# Protein levels across thirteen human liver cancer and immortalized hepatocyte cell lines (1 to 253 of 7609)

Whole-cell proteomes were measured in ten human liver cancer cell lines (hepatoblastoma- and hepatocellular carcinoma-derived, including the well-differentiated HepG2, Huh-7 and Hep3B and the poorly differentiated HLE, HLF and SNU lines) and in PH5CH, a non-neoplastic hepatocyte line immortalized with SV40 large T antigen, and two of its derivatives. The survey was used to compare which integrins each line expresses, in a study of how naked and quasi-enveloped hepatitis E virus particles enter liver cells. Integrin alpha 3, previously reported as essential for naked-virus entry, was not detected in HepG2 or Huh-1, the most permissive lines; the study instead identified integrin beta 1, pairing with different alpha chains, as mediating naked-virus entry. Integrins are heterodimers of an alpha and a beta subunit, and integrin beta 1 pairs with several alpha chains to bind extracellular matrix.

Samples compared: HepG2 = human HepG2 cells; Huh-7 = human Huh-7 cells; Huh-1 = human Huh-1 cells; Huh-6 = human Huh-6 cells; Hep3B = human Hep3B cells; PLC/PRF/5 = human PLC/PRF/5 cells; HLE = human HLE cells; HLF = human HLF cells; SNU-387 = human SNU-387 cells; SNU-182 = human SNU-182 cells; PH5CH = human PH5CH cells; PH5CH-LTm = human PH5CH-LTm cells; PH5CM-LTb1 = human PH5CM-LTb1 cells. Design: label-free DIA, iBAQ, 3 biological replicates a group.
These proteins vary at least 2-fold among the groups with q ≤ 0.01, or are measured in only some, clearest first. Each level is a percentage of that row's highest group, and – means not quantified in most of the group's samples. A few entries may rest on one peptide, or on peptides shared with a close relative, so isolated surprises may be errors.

gene	accession	name	HepG2	Huh-7	Huh-1	Huh-6	Hep3B	PLC/PRF/5	HLE	HLF	SNU-387	SNU-182	PH5CH	PH5CH-LTm	PH5CM-LTb1
ANXA1	P04083	Annexin A1	<1	2	24	3	<1	9	9	9	100	17	7	8	10
MSN	P26038	Moesin	<1	<1	19	21	4	15	17	18	100	16	26	31	27
NQO1	P15559	NAD(P)H dehydrogenase [quinone] 1	42	7	100	<1	<1	13	5	5	1	<1	7	10	8
AKR1C1	Q04828	Aldo-keto reductase family 1 member C1	8	3	100	<1	<1	4	<1	<1	3	<1	<1	<1	<1
GPC3	P51654	Glypican-3	100	14	6	11	14	6	–	–	–	–	–	<1	–
HLA-C	P10321	HLA class I histocompatibility antigen, C alpha chain	5	<1	7	<1	<1	<1	2	2	100	<1	2	2	2
AKR1B10	O60218	Aldo-keto reductase family 1 member B10	<1	<1	100	<1	<1	<1	<1	<1	1	<1	<1	<1	<1
PFKP	Q01813	ATP-dependent 6-phosphofructokinase, platelet type	2	<1	29	60	<1	6	73	100	79	39	58	44	50
SQOR	Q9Y6N5	Sulfide:quinone oxidoreductase, mitochondrial	13	<1	23	2	19	100	77	73	44	<1	22	36	39
PRDX2	P32119	Peroxiredoxin-2	75	77	43	54	70	31	<1	<1	42	100	35	41	39
ALDH1A1	P00352	Aldehyde dehydrogenase 1A1	11	44	100	<1	35	41	22	3	<1	<1	<1	<1	<1
RPS6KA3	P51812	Ribosomal protein S6 kinase alpha-3	50	100	18	10	<1	40	6	6	13	87	8	6	6
DNAJB4	Q9UDY4	DnaJ homolog subfamily B member 4	11	17	100	<1	8	14	12	12	39	17	17	15	16
MVP	Q14764	Major vault protein	8	<1	6	1	<1	41	62	80	100	20	15	18	10
H1-3	P16402	Histone H1.3	1	24	7	6	<1	8	10	12	100	–	57	71	55
CPT1A	P50416	Carnitine O-palmitoyltransferase 1, liver isoform	2	<1	13	–	1	18	7	6	100	2	2	1	3
NES	P48681	Nestin	2	100	3	3	42	<1	<1	<1	13	20	5	<1	2
MTAP	Q13126	S-methyl-5'-thioadenosine phosphorylase	50	38	30	40	57	19	42	37	<1	100	32	32	39
A1CF	Q9NQ94	APOBEC1 complementation factor	31	100	76	15	42	37	<1	<1	<1	1	<1	–	–
ANXA2	P07355	Annexin A2	<1	23	37	31	17	22	35	40	100	92	58	81	84
CCN2	P29279	CCN family member 2	24	18	2	<1	8	2	12	9	28	100	21	54	60
CAVIN1	Q6NZI2	Caveolae-associated protein 1	1	1	4	<1	3	2	54	55	100	17	24	23	28
CKB	P12277	Creatine kinase B-type	6	34	7	100	13	3	<1	<1	<1	12	2	<1	1
CDKN2A	P42771	Cyclin-dependent kinase inhibitor 2A	6	1	<1	13	100	2	<1	<1	–	63	75	69	66
CTSZ	Q9UBR2	Cathepsin Z	<1	16	19	–	23	8	–	–	100	65	36	29	26
CPS1	P31327	Carbamoyl-phosphate synthase [ammonia], mitochondrial	<1	<1	2	<1	<1	100	<1	<1	<1	<1	<1	<1	<1
ANXA3	P12429	Annexin A3	11	47	9	76	49	16	<1	<1	49	100	37	18	49
GSTP1	P09211	Glutathione S-transferase P	<1	32	<1	43	<1	100	7	7	<1	19	13	9	9
ME1	P48163	NADP-dependent malic enzyme	<1	15	100	41	11	39	3	4	43	9	8	6	6
MTTP	P55157	Microsomal triglyceride transfer protein large subunit	32	100	61	<1	46	23	<1	<1	–	<1	–	–	<1
AGR2	O95994	Anterior gradient protein 2 homolog	<1	2	75	100	<1	72	<1	<1	1	<1	43	14	16
VIM	P08670	Vimentin	<1	44	10	<1	34	2	100	93	15	13	32	35	26
H1-1	Q02539	Histone H1.1	<1	100	24	<1	8	–	20	17	8	–	6	7	3
GNE	Q9Y223	Bifunctional UDP-N-acetylglucosamine 2-epimerase/N-acetylmannosamine kinase	25	36	48	<1	31	100	28	28	40	36	24	23	30
MAOB	P27338	Amine oxidase [flavin-containing] B	50	100	74	<1	60	2	<1	<1	<1	8	<1	<1	<1
AKR1C3	P42330	Aldo-keto reductase family 1 member C3	6	<1	100	2	<1	3	<1	<1	2	<1	<1	<1	<1
BASP1	P80723	Brain acid soluble protein 1	<1	<1	<1	20	<1	<1	29	29	<1	33	68	91	100
MYOF	Q9NZM1	Myoferlin	<1	2	17	41	<1	12	100	98	50	19	57	66	68
PCK2	Q16822	Phosphoenolpyruvate carboxykinase [GTP], mitochondrial	100	7	9	17	8	26	2	2	7	3	2	3	3
EHD2	Q9NZN4	EH domain-containing protein 2	<1	2	2	1	5	2	68	88	100	21	23	19	19
HNMT	P50135	Histamine N-methyltransferase	100	66	23	13	19	53	<1	<1	93	28	5	2	2
LGALS1	P09382	Galectin-1	1	<1	<1	3	2	<1	13	7	100	10	13	19	10
SLC2A3	P11169	Solute carrier family 2, facilitated glucose transporter member 3	6	–	–	100	<1	3	<1	<1	<1	5	<1	<1	–
GPX8	Q8TED1	Probable glutathione peroxidase 8	<1	28	–	18	–	23	37	27	73	100	24	36	27
NNMT	P40261	Nicotinamide N-methyltransferase	<1	<1	<1	<1	<1	6	8	9	40	100	49	62	42
AKR1B1	P15121	Aldo-keto reductase family 1 member B1	24	12	94	33	<1	8	<1	–	100	21	66	99	89
S100A6	P06703	Protein S100-A6	<1	<1	12	2	<1	<1	10	4	100	1	5	5	5
LAD1	O00515	Ladinin-1	31	18	16	21	100	–	–	–	–	<1	15	8	13
SLC12A2	P55011	Solute carrier family 12 member 2	4	25	<1	37	14	100	10	9	8	34	8	5	4
ATL3	Q6DD88	Atlastin-3	<1	100	38	19	10	40	35	36	57	37	22	18	22
ICAM1	P05362	Intercellular adhesion molecule 1	62	82	11	13	38	100	–	1	13	<1	89	92	89
ARHGEF16	Q5VV41	Rho guanine nucleotide exchange factor 16	12	12	2	100	39	16	1	2	<1	11	8	3	5
TUBA4A	P68366	Tubulin alpha-4A chain	2	3	49	3	3	28	<1	<1	100	7	9	7	13
AKAP12	Q02952	A-kinase anchor protein 12	17	3	6	2	3	27	75	100	<1	77	26	5	6
FSTL1	Q12841	Follistatin-related protein 1	–	<1	–	<1	<1	–	2	1	3	100	25	19	20
ITGA3	P26006	Integrin alpha-3	–	<1	–	4	–	<1	91	100	59	7	29	34	31
SYNPO	Q8N3V7	Synaptopodin	<1	4	3	9	<1	1	4	5	7	100	7	8	12
CAV1	Q03135	Caveolin-1	–	<1	<1	<1	<1	<1	29	14	100	12	19	20	22
SH3KBP1	Q96B97	SH3 domain-containing kinase-binding protein 1	6	24	1	6	8	7	67	58	100	32	15	23	13
MGST2	Q99735	Microsomal glutathione S-transferase 2	100	57	37	71	30	68	1	<1	14	13	20	21	28
ATP5MJ	P56378	ATP synthase F(0) complex subunit j, mitochondrial	100	59	72	43	40	66	38	52	17	55	29	8	<1
PECR	Q9BY49	Peroxisomal trans-2-enoyl-CoA reductase	88	20	31	<1	46	100	13	23	<1	<1	<1	–	<1
MFGE8	Q08431	Lactadherin	2	13	<1	100	2	13	12	12	12	21	7	4	2
RAC2	P15153	Ras-related C3 botulinum toxin substrate 2	<1	<1	–	8	<1	–	–	–	100	7	5	9	6
MYH9	P35579	Myosin-9	7	33	18	38	<1	26	23	67	100	48	38	33	30
CPVL	Q9H3G5	Probable serine carboxypeptidase CPVL	100	14	<1	62	9	–	<1	–	–	26	–	–	–
IFT27	Q9BW83	Intraflagellar transport protein 27 homolog	<1	43	2	69	–	46	63	100	57	78	61	78	85
CMBL	Q96DG6	Carboxymethylenebutenolidase homolog	19	4	100	52	<1	14	4	8	25	19	3	3	2
OAT	P04181	Ornithine aminotransferase, mitochondrial	13	38	9	85	2	100	23	23	24	46	21	30	29
SULT1A1	P50225	Sulfotransferase 1A1	100	5	21	55	18	16	<1	<1	<1	1	21	11	11
S100A10	P60903	Protein S100-A10	1	21	65	54	3	26	41	59	100	95	21	12	16
GSTM3	P21266	Glutathione S-transferase Mu 3	35	62	100	<1	48	70	35	30	42	94	22	13	16
CD44	P16070	CD44 antigen	–	1	<1	10	–	<1	100	72	83	9	20	37	10
ANXA6	P08133	Annexin A6	41	36	2	100	<1	<1	26	50	82	58	33	36	35
PPL	O60437	Periplakin	4	3	<1	19	14	5	34	18	100	9	4	4	4
PAH	P00439	Phenylalanine-4-hydroxylase	11	18	7	<1	19	100	–	<1	<1	<1	<1	<1	<1
PSMB10	P40306	Proteasome subunit beta type-10	6	2	13	<1	<1	3	7	10	100	1	14	30	26
CNN1	P51911	Calponin-1	2	5	<1	<1	<1	<1	2	1	5	100	14	6	6
MISP	Q8IVT2	Mitotic interactor and substrate of PLK1	5	1	100	100	4	32	–	<1	<1	1	17	10	22
UCHL1	P09936	Ubiquitin carboxyl-terminal hydrolase isozyme L1	<1	9	–	<1	12	19	70	74	–	100	45	28	19
COL1A1	P02452	Collagen alpha-1(I) chain	<1	<1	<1	<1	<1	<1	<1	<1	7	100	<1	<1	<1
PDLIM4	P50479	PDZ and LIM domain protein 4	1	<1	–	5	<1	<1	<1	–	<1	100	19	19	17
NAPRT	Q6XQN6	Nicotinate phosphoribosyltransferase	<1	35	21	–	100	15	–	–	19	12	11	4	6
AKR1C2	P52895	Aldo-keto reductase family 1 member C2	41	<1	100	6	–	78	–	–	2	–	<1	–	<1
FHL1	Q13642	Four and a half LIM domains protein 1	<1	–	<1	<1	–	<1	2	1	23	100	6	8	5
LGALS3BP	Q08380	Galectin-3-binding protein	71	<1	15	25	47	49	83	62	100	29	39	49	47
LDHB	P07195	L-lactate dehydrogenase B chain	5	3	25	25	2	100	22	21	20	18	42	57	62
ANXA4	P09525	Annexin A4	37	41	15	41	38	100	5	5	15	8	4	3	3
SEMA3C	Q99985	Semaphorin-3C	–	<1	–	–	<1	<1	100	78	58	97	8	–	–
PTGR1	Q14914	Prostaglandin reductase 1	2	7	100	40	<1	<1	–	<1	20	2	2	2	2
TGFB1I1	O43294	Transforming growth factor beta-1-induced transcript 1 protein	2	<1	–	–	<1	<1	31	46	26	100	18	10	10
PHYHIPL	Q96FC7	Phytanoyl-CoA hydroxylase-interacting protein-like	100	5	28	6	57	21	–	–	–	<1	–	–	–
TMSB4X	P62328	Thymosin beta-4	–	<1	<1	1	2	2	9	4	40	8	10	99	100
PROCR	Q9UNN8	Endothelial protein C receptor	–	<1	32	31	–	6	100	77	93	78	37	38	28
PHYH	O14832	Phytanoyl-CoA dioxygenase, peroxisomal	4	10	4	7	5	100	4	4	3	1	<1	–	–
TAPBP	O15533	Tapasin	16	3	15	2	3	27	18	24	100	6	21	32	27
FN1	P02751	Fibronectin	46	28	32	100	10	4	1	2	31	76	18	12	18
ARID3A	Q99856	AT-rich interactive domain-containing protein 3A	65	100	6	20	67	14	2	5	–	19	<1	<1	<1
APBB1IP	Q7Z5R6	Amyloid beta A4 precursor protein-binding family B member 1-interacting protein	<1	6	<1	<1	<1	<1	100	65	22	<1	<1	<1	<1
GCA	P28676	Grancalcin	47	53	72	<1	64	23	22	23	24	100	22	41	22
F11R	Q9Y624	Junctional adhesion molecule A	18	24	15	100	78	28	9	7	2	6	10	9	13
THBS1	P07996	Thrombospondin-1	6	6	4	6	8	<1	4	3	100	64	43	43	57
L1RE1	Q9UN81	LINE-1 retrotransposable element ORF1 protein	3	88	47	100	5	6	33	25	23	75	1	1	2
ANXA8	P13928	Annexin A8	–	–	–	<1	–	2	<1	<1	23	57	100	47	32
ASS1	P00966	Argininosuccinate synthase	2	<1	2	2	3	100	<1	<1	1	2	<1	<1	<1
AMT	P48728	Aminomethyltransferase, mitochondrial	82	35	24	100	41	–	–	<1	<1	–	–	–	<1
LAMA5	O15230	Laminin subunit alpha-5	100	41	5	74	59	46	4	3	<1	62	11	5	15
UGT1A7	Q9HAW7	UDP-glucuronosyltransferase 1A7	<1	<1	100	<1	<1	<1	–	–	87	–	<1	<1	<1
CHMP4A	Q9BY43	Charged multivesicular body protein 4a	100	43	–	50	78	<1	56	61	90	28	43	56	52
BICC1	Q9H694	Protein bicaudal C homolog 1	<1	27	12	–	37	21	100	96	2	11	65	71	74
ALDH5A1	P51649	Succinate-semialdehyde dehydrogenase, mitochondrial	100	20	41	28	10	25	1	1	–	32	4	3	4
ANPEP	P15144	Aminopeptidase N	63	25	24	8	16	100	<1	<1	70	1	2	3	<1
GLDC	P23378	Glycine dehydrogenase (decarboxylating), mitochondrial	83	77	14	100	50	33	1	2	<1	<1	<1	<1	<1
PTGFRN	Q9P2B2	Prostaglandin F2 receptor negative regulator	5	13	25	23	13	11	<1	<1	35	62	94	100	72
L1CAM	P32004	Neural cell adhesion molecule L1	9	–	<1	<1	1	<1	–	–	100	13	35	39	9
NXN	Q6DKJ4	Nucleoredoxin	37	2	–	43	100	26	36	37	85	56	72	56	50
TMT1A	Q9H8H3	Thiol S-methyltransferase TMT1A	100	29	86	7	24	94	3	2	17	2	2	–	–
DNAJC6	O75061	Auxilin	–	–	16	–	<1	–	6	10	–	10	65	68	100
DHRS2	Q13268	Dehydrogenase/reductase SDR family member 2, mitochondrial	100	<1	<1	–	–	<1	<1	<1	–	<1	<1	<1	<1
SRGAP1	Q7Z6B7	SLIT-ROBO Rho GTPase-activating protein 1	33	3	100	55	1	50	99	77	67	29	52	77	83
AMPH	P49418	Amphiphysin	<1	6	2	4	<1	4	2	2	6	3	42	46	100
TUBB2B	Q9BVA1	Tubulin beta-2B chain	8	100	2	1	14	88	21	9	<1	94	19	14	10
FABP1	P07148	Fatty acid-binding protein, liver	32	44	100	–	31	2	–	<1	–	–	<1	–	–
SH3BGRL2	Q9UJC5	SH3 domain-binding glutamic acid-rich-like protein 2	58	30	100	29	60	49	2	–	–	10	<1	–	–
GATA4	P43694	Transcription factor GATA-4	43	100	47	<1	91	14	–	<1	–	8	–	–	–
GALNT7	Q86SF2	N-acetylgalactosaminyltransferase 7	–	<1	29	68	26	88	86	100	24	22	31	26	18
FTL	P02792	Ferritin light chain	21	100	21	1	7	19	7	8	25	10	7	11	8
PYCR1	P32322	Pyrroline-5-carboxylate reductase 1, mitochondrial	100	27	10	21	7	56	<1	1	67	33	10	10	11
AK4	P27144	Adenylate kinase 4, mitochondrial	86	34	100	79	9	29	3	2	52	16	9	9	12
GBE1	Q04446	1,4-alpha-glucan-branching enzyme	28	19	88	18	14	57	20	14	100	2	10	8	7
TGM2	P21980	Protein-glutamine gamma-glutamyltransferase 2	11	8	17	2	8	70	3	2	34	100	17	26	17
ITGA11	Q9UKX5	Integrin alpha-11	–	<1	–	–	<1	–	<1	<1	44	100	15	20	3
CAPN2	P17655	Calpain-2 catalytic subunit	4	3	6	31	16	21	67	68	100	53	36	40	44
EPN2	O95208	Epsin-2	5	3	7	5	3	2	36	35	8	100	12	10	14
DCBLD2	Q96PD2	Discoidin, CUB and LCCL domain-containing protein 2	8	2	<1	–	<1	–	88	100	46	21	34	33	25
ALDH1B1	P30837	Aldehyde dehydrogenase X, mitochondrial	100	10	13	31	29	34	3	3	10	31	7	5	5
GK	P32189	Glycerol kinase	100	34	25	1	28	81	4	8	8	8	5	3	3
COL18A1	P39060	Collagen alpha-1(XVIII) chain	14	17	1	70	63	9	89	47	32	100	10	10	17
ASGR1	P07306	Asialoglycoprotein receptor 1	100	23	51	16	63	51	–	–	–	<1	–	–	–
NUP210	Q8TEM1	Nuclear pore membrane glycoprotein 210	61	32	13	71	100	24	8	3	<1	64	31	25	42
RASSF2	P50749	Ras association domain-containing protein 2	3	<1	–	29	1	<1	44	52	4	11	17	57	100
VCAN	P13611	Versican core protein	6	20	10	11	4	11	2	3	100	31	4	2	<1
B2M	P61769	Beta-2-microglobulin	7	4	13	1	3	16	7	12	100	3	12	19	15
RTKN	Q9BST9	Rhotekin	47	42	26	51	100	55	64	56	<1	73	<1	<1	–
S100A4	P26447	Protein S100-A4	<1	4	19	100	<1	–	2	2	12	3	9	2	5
CCN1	O00622	CCN family member 1	6	14	<1	12	10	1	54	37	79	74	34	87	100
HLA-B	P01889	HLA class I histocompatibility antigen, B alpha chain	1	3	7	–	2	7	6	10	100	6	20	34	18
PRPH	P41219	Peripherin	–	45	7	<1	24	2	100	92	11	8	26	28	26
MAP1B	P46821	Microtubule-associated protein 1B	17	29	<1	8	<1	2	61	26	27	100	34	45	18
TKFC	Q3LXA3	Triokinase/FMN cyclase	100	18	12	8	14	15	7	8	4	17	3	3	2
DECR2	Q9NUI1	Peroxisomal 2,4-dienoyl-CoA reductase [(3E)-enoyl-CoA-producing]	62	55	3	42	100	9	51	45	33	2	43	39	24
EPHX1	P07099	Epoxide hydrolase 1	15	13	100	13	7	6	2	2	17	12	6	4	5
VIL1	P09327	Villin-1	56	80	40	23	100	5	<1	–	–	<1	<1	–	<1
PHLDB1	Q86UU1	Pleckstrin homology-like domain family B member 1	22	38	1	19	67	43	100	96	62	37	62	63	74
AS3MT	Q9HBK9	Arsenite methyltransferase	5	12	2	6	10	100	<1	<1	<1	4	1	–	–
SVIL	O95425	Supervillin	11	6	3	17	6	17	84	100	55	12	25	31	42
SELENBP1	Q13228	Methanethiol oxidase	99	46	100	53	88	–	–	<1	68	89	82	36	39
EGFR	P00533	Epidermal growth factor receptor	1	76	32	34	75	50	65	100	54	12	48	53	48
FSCN1	Q16658	Fascin	33	6	<1	100	9	1	7	21	32	81	33	15	19
C4A	P0C0L4	Complement C4-A	100	40	5	7	10	2	5	5	45	18	15	15	16
DSP	P15924	Desmoplakin	46	14	19	100	64	35	3	1	6	32	<1	<1	<1
ENTPD5	O75356	Nucleoside diphosphate phosphatase ENTPD5	16	23	100	–	20	2	–	<1	<1	1	<1	<1	<1
RIN1	Q13671	Ras and Rab interactor 1	4	2	4	5	1	3	35	32	100	6	13	14	14
NR3C1	P04150	Glucocorticoid receptor	13	12	24	1	17	29	91	48	100	23	45	74	87
FAM107B	Q9H098	Protein FAM107B	26	55	37	32	70	94	<1	<1	11	7	100	36	28
PALMD	Q9NP74	Palmdelphin	32	100	10	<1	59	–	–	–	3	33	<1	–	–
GCLC	P48506	Glutamate--cysteine ligase catalytic subunit	29	7	100	19	12	31	4	3	8	10	6	3	4
SFN	P31947	14-3-3 protein sigma	5	20	87	36	1	21	<1	<1	100	4	20	22	18
FABP3	P05413	Fatty acid-binding protein, heart	–	8	–	29	1	–	–	–	–	100	<1	–	–
FMNL1	O95466	Formin-like protein 1	2	<1	<1	2	<1	3	<1	<1	100	7	15	21	14
COBLL1	Q53SF7	Cordon-bleu protein-like 1	83	52	41	27	100	19	17	20	4	83	18	<1	–
RGN	Q15493	Regucalcin	32	30	100	56	9	9	–	–	1	<1	2	–	2
SLC26A2	P50443	Sulfate transporter	8	5	–	94	<1	8	21	18	25	15	40	50	100
RBP1	P09455	Retinol-binding protein 1	78	44	1	3	100	–	1	<1	<1	33	6	–	–
SERPINE1	P05121	Plasminogen activator inhibitor 1	6	3	3	2	<1	<1	100	93	50	6	20	18	15
GSTM1	P09488	Glutathione S-transferase Mu 1	7	100	20	35	2	33	<1	1	19	12	<1	–	–
PSMB8	P28062	Proteasome subunit beta type-8	15	<1	16	–	–	19	20	26	100	–	33	42	38
LMNA	P02545	Prelamin-A/C	14	9	17	10	9	9	34	40	100	4	14	20	20
EPCAM	P16422	Epithelial cell adhesion molecule	8	5	3	100	33	–	<1	<1	<1	2	<1	<1	<1
CRYAB	P02511	Alpha-crystallin B chain	<1	<1	28	100	10	6	<1	–	5	81	–	–	<1
PODXL	O00592	Podocalyxin	<1	–	–	56	–	3	2	2	98	44	27	52	100
MAL2	Q969L2	Protein MAL2	37	100	18	16	75	–	1	<1	4	<1	–	–	–
FKBP14	Q9NWM8	Peptidyl-prolyl cis-trans isomerase FKBP14	24	34	1	15	31	56	31	41	42	100	34	39	40
IFI35	P80217	Interferon-induced 35 kDa protein	4	10	57	–	10	52	96	99	100	–	34	55	45
BCAM	P50895	Basal cell adhesion molecule	43	100	<1	22	66	12	10	2	<1	94	23	18	20
TNC	P24821	Tenascin	<1	<1	–	<1	<1	–	42	28	100	14	2	2	2
APOL2	Q9BQE5	Apolipoprotein L2	15	11	26	3	5	7	41	47	100	5	36	56	59
ARHGDIB	P52566	Rho GDP-dissociation inhibitor 2	–	1	–	3	<1	–	5	–	66	18	17	100	88
ATP2B4	P23634	Plasma membrane calcium-transporting ATPase 4	8	8	1	4	2	–	16	28	100	18	15	19	13
SFXN3	Q9BWM7	Sideroflexin-3	15	8	4	13	6	25	37	39	100	30	31	37	39
ITGA2	P17301	Integrin alpha-2	14	7	2	18	11	12	2	<1	100	7	1	2	1
CHDH	Q8NE62	Choline dehydrogenase, mitochondrial	100	21	24	69	33	13	<1	<1	–	6	–	–	–
PRKAR1B	P31321	cAMP-dependent protein kinase type I-beta regulatory subunit	27	2	58	28	100	7	–	–	15	17	41	53	49
NADK2	Q4G0N4	NAD kinase 2, mitochondrial	17	54	19	33	100	18	4	4	18	35	9	10	9
LIMD2	Q9BT23	LIM domain-containing protein 2	24	47	3	4	100	9	2	–	–	78	53	36	23
PLIN2	Q99541	Perilipin-2	44	100	19	15	29	12	8	7	7	4	5	6	5
GPRC5A	Q8NFJ5	Retinoic acid-induced protein 3	–	–	–	6	<1	1	100	60	6	10	35	18	31
GLIPR2	Q9H4G4	Golgi-associated plant pathogenesis-related protein 1	–	5	–	5	6	2	12	10	31	100	20	18	29
CRIP2	P52943	Cysteine-rich protein 2	30	12	3	10	100	<1	13	11	71	73	60	43	39
SNTB1	Q13884	Beta-1-syntrophin	100	75	24	27	35	16	–	–	–	3	9	2	2
SARDH	Q9UL12	Sarcosine dehydrogenase, mitochondrial	100	95	16	24	30	22	<1	<1	–	<1	<1	<1	<1
GCLM	P48507	Glutamate--cysteine ligase regulatory subunit	6	14	100	16	4	24	11	13	19	4	7	12	13
TMEM132A	Q24JP5	Transmembrane protein 132A	5	14	2	7	6	<1	3	6	–	100	8	7	5
PSAT1	Q9Y617	Phosphoserine aminotransferase	41	29	16	100	44	18	10	10	17	9	5	6	6
HTATIP2	Q9BUP3	Protein HTATIP2	<1	13	100	1	16	44	3	4	39	6	10	9	9
GPX7	Q96SL4	Glutathione peroxidase 7	38	46	5	100	83	<1	<1	<1	17	<1	6	<1	<1
C3	P01024	Complement C3	100	16	7	6	46	18	4	4	25	6	14	12	19
CYP2S1	Q96SQ9	Cytochrome P450 2S1	12	<1	21	28	–	100	2	–	25	31	25	19	18
SEPHS2	Q99611	Selenide, water dikinase 2	58	36	38	5	55	100	9	10	5	35	6	1	1
CSPG4	Q6UVK1	Chondroitin sulfate proteoglycan 4	–	<1	<1	–	<1	2	1	<1	–	100	23	25	2
HMGCS1	Q01581	Hydroxymethylglutaryl-CoA synthase, cytoplasmic	15	100	14	10	30	14	5	5	4	12	17	5	5
PDP1	Q9P0J1	[Pyruvate dehydrogenase [acetyl-transferring]]-phosphatase 1, mitochondrial	6	3	3	12	5	16	21	21	55	100	45	32	31
STARD13	Q9Y3M8	StAR-related lipid transfer protein 13	10	2	<1	10	11	7	89	82	46	2	84	76	100
COL4A2	P08572	Collagen alpha-2(IV) chain	–	–	–	79	–	–	1	–	27	100	71	77	96
HLA-A	P04439	HLA class I histocompatibility antigen, A alpha chain	10	4	7	2	4	17	7	15	100	6	17	23	16
DDB2	Q92466	DNA damage-binding protein 2	33	2	11	100	2	2	14	12	7	–	9	7	10
PEG10	Q86TG7	Retrotransposon-derived protein PEG10	100	38	6	33	27	19	13	18	2	13	3	1	1
KIRREL1	Q96J84	Kin of IRRE-like protein 1	–	<1	1	8	6	<1	33	26	100	35	21	24	26
PDLIM3	Q53GG5	PDZ and LIM domain protein 3	10	40	100	8	2	–	–	–	21	9	<1	–	–
HIC2	Q96JB3	Hypermethylated in cancer 2 protein	100	18	–	7	86	<1	–	–	–	19	–	–	–
CALD1	Q05682	Caldesmon	7	33	6	20	10	7	5	4	50	100	18	14	16
SERPINB1	P30740	Leukocyte elastase inhibitor	45	53	59	100	79	77	3	5	77	36	20	13	11
CD47	Q08722	Leukocyte surface antigen CD47	2	11	9	4	38	2	23	18	100	33	39	76	68
SYDE1	Q6ZW31	Rho GTPase-activating protein SYDE1	<1	3	2	–	2	12	33	43	21	27	70	83	100
COL3A1	P02461	Collagen alpha-1(III) chain	<1	<1	<1	<1	<1	<1	<1	6	3	100	1	<1	1
FRRS1	Q6ZNA5	Ferric-chelate reductase 1	31	100	77	29	54	40	6	8	9	<1	–	–	–
HPD	P32754	4-hydroxyphenylpyruvate dioxygenase	100	<1	80	12	11	<1	–	<1	–	–	<1	–	<1
AGMAT	Q9BSE5	Guanidino acid hydrolase, mitochondrial	100	27	42	33	44	26	–	–	–	<1	<1	<1	<1
RBPMS	Q93062	RNA-binding protein with multiple splicing	11	35	4	14	22	39	100	52	3	1	18	25	34
CES2	O00748	Cocaine esterase	87	<1	100	15	2	9	2	<1	10	<1	2	1	1
SPART	Q8N0X7	Spartin	25	1	–	33	33	67	65	92	2	82	86	100	63
HMGA2	P52926	High mobility group protein HMGI-C	36	28	1	9	25	15	100	78	6	46	8	12	10
MPRIP	Q6WCQ1	Myosin phosphatase Rho-interacting protein	6	5	8	6	4	4	20	26	34	100	24	20	24
CKM	P06732	Creatine kinase M-type	6	45	10	100	86	5	–	<1	<1	30	<1	–	–
TMSB10	P63313	Thymosin beta-10	2	8	2	2	10	3	22	16	29	12	14	100	97
GTSF1	Q8WW33	Gametocyte-specific factor 1	–	18	17	5	<1	50	94	100	–	–	–	–	–
PC	P11498	Pyruvate carboxylase, mitochondrial	24	100	23	7	29	16	3	7	77	3	7	8	7
S100A13	Q99584	Protein S100-A13	7	15	3	57	7	29	3	4	34	100	10	5	4
SPDL1	Q96EA4	Protein Spindly	4	16	16	18	6	2	100	72	34	14	21	27	23
JAG1	P78504	Protein jagged-1	25	100	14	30	51	5	<1	<1	8	5	4	2	4
AHNAK	Q09666	Neuroblast differentiation-associated protein AHNAK	12	26	21	30	11	6	99	93	100	67	24	35	48
MYO6	Q9UM54	Unconventional myosin-VI	8	35	58	20	31	100	17	17	2	32	13	9	8
KCTD14	Q9BQ13	BTB/POZ domain-containing protein KCTD14	41	–	21	39	<1	52	2	4	100	–	16	7	9
LIN28A	Q9H9Z2	Protein lin-28 homolog A	1	2	1	100	<1	<1	3	1	–	23	2	–	<1
PSPH	P78330	Phosphoserine phosphatase	44	62	22	32	100	44	5	6	6	6	24	23	34
SLC2A1	P11166	Solute carrier family 2, facilitated glucose transporter member 1	84	4	7	100	1	5	2	6	18	8	9	12	11
SLC67A1	Q96BI1	Solute carrier family 67 member A1	2	4	100	82	15	35	2	4	51	20	18	23	16
TUBB3	Q13509	Tubulin beta-3 chain	37	18	2	37	3	5	44	52	15	100	14	9	10
SDSL	Q96GA7	Serine dehydratase-like	7	4	14	7	8	100	2	2	11	12	3	2	<1
RFXAP	O00287	Regulatory factor X-associated protein	63	37	46	<1	79	49	55	60	55	47	100	65	72
MAGED1	Q9Y5V3	Melanoma-associated antigen D1	35	<1	25	56	16	63	22	11	42	100	23	25	18
PPP1R18	Q6NYC8	Phostensin	5	8	6	11	20	13	41	43	100	31	55	53	37
DPP4	P27487	Dipeptidyl peptidase 4	100	39	29	60	79	1	–	–	16	2	–	<1	–

Differentiated hepatocyte proteins such as the lipoprotein-assembly factor MTTP and the RNA-editing cofactor A1CF are high in HepG2, Huh-7, Huh-1 and Hep3B but near zero or not detected in HLE, HLF, the SNU lines and the PH5CH series, which instead mostly carry more annexin A2 and moesin. The cell-cycle inhibitor p16 (CDKN2A) is highest in Hep3B and the PH5CH series, as expected when the retinoblastoma protein is lost or inactivated by SV40 large T. Huh-1 stands out for the NRF2 target enzymes NQO1, AKR1C1 and AKR1B10, while GSTP1 is near zero in HepG2, a line known to silence this gene.